== Human liver biopsy proteome across healthy liver, steatosis, NASH and hepatocellular carcinoma ==

Liver biopsies from adults were grouped by diagnosis: healthy liver with no sign of damage, simple steatosis (fat accumulation), non-alcoholic steatohepatitis (NASH, fatty liver with inflammation and often fibrosis), and hepatocellular carcinoma (HCC). Their total protein content was measured by label-free shotgun proteomics. The study was designed to follow protein tyrosine phosphatases and the wider hepatic proteome along the path from fatty liver disease to liver cancer.

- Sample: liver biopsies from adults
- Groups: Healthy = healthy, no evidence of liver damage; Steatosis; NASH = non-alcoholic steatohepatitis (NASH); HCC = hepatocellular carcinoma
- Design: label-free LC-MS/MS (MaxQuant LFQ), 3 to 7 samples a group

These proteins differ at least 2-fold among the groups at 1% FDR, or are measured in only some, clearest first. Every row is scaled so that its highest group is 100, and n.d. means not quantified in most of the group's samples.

gene_name	protein_name	Healthy	Steatosis	NASH	HCC
FTCD	Formimidoyltransferase-cyclodeaminase	100	91	75	3
ACADS	Short-chain specific acyl-CoA dehydrogenase, mitochondrial	100	85	87	2
GLDC	Glycine dehydrogenase (decarboxylating), mitochondrial	100	24	42	2
GPT	Alanine aminotransferase 1	100	99	47	3
RDH16	Retinol dehydrogenase 16	72	100	73	5
CYP2C8	Cytochrome P450 2C8	70	100	71	4
GNMT	Glycine N-methyltransferase	100	24	34	2
SEC14L2	SEC14-like protein 2	100	92	84	5
GYS2	Glycogen [starch] synthase, liver	100	61	76	5
COL6A1	Collagen alpha-1(VI) chain	35	47	100	3
BHMT2	S-methylmethionine--homocysteine S-methyltransferase BHMT2	100	87	57	3
HSD17B13	17-beta-hydroxysteroid dehydrogenase 13	68	100	61	3
PYGL	Glycogen phosphorylase, liver form	68	100	82	11
ADH4	All-trans-retinol dehydrogenase [NAD(+)] ADH4	100	91	84	4
AKR7A3	Aldo-keto reductase family 7 member A3	74	100	85	7
SARDH	Sarcosine dehydrogenase, mitochondrial	100	88	99	3
MRC1	Macrophage mannose receptor 1	60	91	100	8
UROC1	Urocanate hydratase	100	58	57	4
BHMT	Betaine--homocysteine S-methyltransferase 1	94	100	71	10
ABCB11	Bile salt export pump	74	88	100	12
ACAD11	Acyl-CoA dehydrogenase family member 11	76	100	80	6
ADH1C	Alcohol dehydrogenase 1C	63	100	78	5
PECR	Peroxisomal trans-2-enoyl-CoA reductase	79	76	100	13
AKR1D1	Aldo-keto reductase family 1 member D1	100	99	59	8
AGL	Glycogen debranching enzyme	80	100	100	12
CYP4A11	Cytochrome P450 4A11	85	100	67	8
PALM3	Paralemmin-3	83	100	86	15
RIDA	2-iminobutanoate/2-iminopropanoate deaminase	100	73	64	14
ALCAM	CD166 antigen	17	23	24	100
SPRYD4	SPRY domain-containing protein 4	65	100	89	16
FMO3	Flavin-containing monooxygenase 3	90	91	100	9
ASS1	Argininosuccinate synthase	100	53	58	15
ADH1B	All-trans-retinol dehydrogenase [NAD(+)] ADH1B	100	97	92	11
AMDHD1		100	70	50	11
NDUFA9	NADH dehydrogenase [ubiquinone] 1 alpha subcomplex subunit 9, mitochondrial	46	100	56	17
AP2A2	AP-2 complex subunit alpha-2	58	100	99	19
G6PD	Glucose-6-phosphate 1-dehydrogenase	17	17	13	100
VWA8	von Willebrand factor A domain-containing protein 8	40	82	100	14
PBLD	Phenazine biosynthesis-like domain-containing protein	100	73	53	12
PCNA	Proliferating cell nuclear antigen	23	14	13	100
CLIC1	Chloride intracellular channel protein 1	41	20	30	100
B2R761	Sterol carrier protein 2	78	100	100	25
FAHD2A/FAHD2B	Oxaloacetate tautomerase FAHD2A, mitochondrial	100	73	65	21
EPHX2	Bifunctional epoxide hydrolase 2	100	83	92	15
ABAT	4-aminobutyrate aminotransferase, mitochondrial	100	83	71	15
CHORDC1	Cysteine and histidine-rich domain-containing protein 1	16	26	31	100
CPNE1	Copine-1	16	24	n.d.	100
HPD	4-hydroxyphenylpyruvate dioxygenase	100	95	69	18
ERLIN1	Erlin-1	100	87	80	25
PSMB6	Proteasome subunit beta type-6	26	64	100	18
NT5C2	Cytosolic purine 5'-nucleotidase	40	27	23	100
UPB1	Beta-ureidopropionase	100	98	62	19
MMUT	Methylmalonyl-CoA mutase, mitochondrial	100	79	72	25
SDHC	Succinate dehydrogenase cytochrome b560 subunit, mitochondrial	43	100	84	17
ATOX1	Copper transport protein ATOX1	22	26	24	100
MAPRE1	Microtubule-associated protein RP/EB family member 1	n.d.	n.d.	20	100
BCKDK	Branched-chain alpha-ketoacid dehydrogenase kinase	100	66	73	20
ACBD3	Golgi resident protein GCP60	26	36	30	100
SFPQ	Splicing factor, proline- and glutamine-rich	43	27	30	100
RO60	RNA-binding protein RO60	55	39	24	100
PSMD9	26S proteasome non-ATPase regulatory subunit 9	n.d.	24	30	100
NACA	Nascent polypeptide-associated complex subunit alpha	40	34	32	100
FAH	Fumarylacetoacetase	56	100	65	23
PPM1G	Protein phosphatase 1G	40	33	28	100
DENR	Density-regulated protein	52	25	23	100
HNRNPUL1	Heterogeneous nuclear ribonucleoprotein U-like protein 1	24	34	28	100
USP14	Ubiquitin carboxyl-terminal hydrolase 14	40	31	40	100
ACO1	Cytoplasmic aconitate hydratase	100	68	67	31
CD81	CD81 antigen	91	91	100	25
CEACAM1	Cell adhesion molecule CEACAM1	24	n.d.	n.d.	100
LDHB	L-lactate dehydrogenase B chain	65	25	34	100
DMD	Dystrophin	82	99	100	30
OARD1	ADP-ribose glycohydrolase OARD1	100	27	28	n.d.
NME2	Nucleoside diphosphate kinase B	28	60	48	100
HSPA4	Heat shock 70 kDa protein 4	47	38	38	100
NARS1	Asparagine--tRNA ligase, cytoplasmic	49	32	32	100
BOLA2	BolA-like protein 2	40	32	32	100
EIF2S2	Eukaryotic translation initiation factor 2 subunit 2	47	33	31	100
PCBP2	Poly(rC) binding protein 2	35	42	46	100
CAPN5	Calpain-5	74	96	100	35
YBX1	Y-box-binding protein 1	53	34	40	100
SEC24B	Protein transport protein Sec24B	37	100	83	n.d.
CDV3	Protein CDV3 homolog	47	50	39	100
ITGAV	Integrin alpha-V	n.d.	35	43	100
KHSRP	Far upstream element-binding protein 2	51	47	37	100
TTC36	Tetratricopeptide repeat protein 36	100	51	47	n.d.
PEX14	Peroxisomal membrane protein PEX14	39	100	92	n.d.
DHX15	ATP-dependent RNA helicase DHX15	47	53	53	100

Hepatocyte metabolic enzymes, especially those of glycine and one-carbon metabolism such as GNMT, GLDC, FTCD and BHMT2, are at a small fraction of their peak in HCC, and the proliferation marker PCNA is highest there. This matches the known loss of differentiated liver metabolism in tumours. Collagen VI (COL6A1) and the macrophage mannose receptor MRC1 peak in NASH, consistent with fibrosis and macrophage involvement, although the HCC group comes from few patients and tumours vary widely.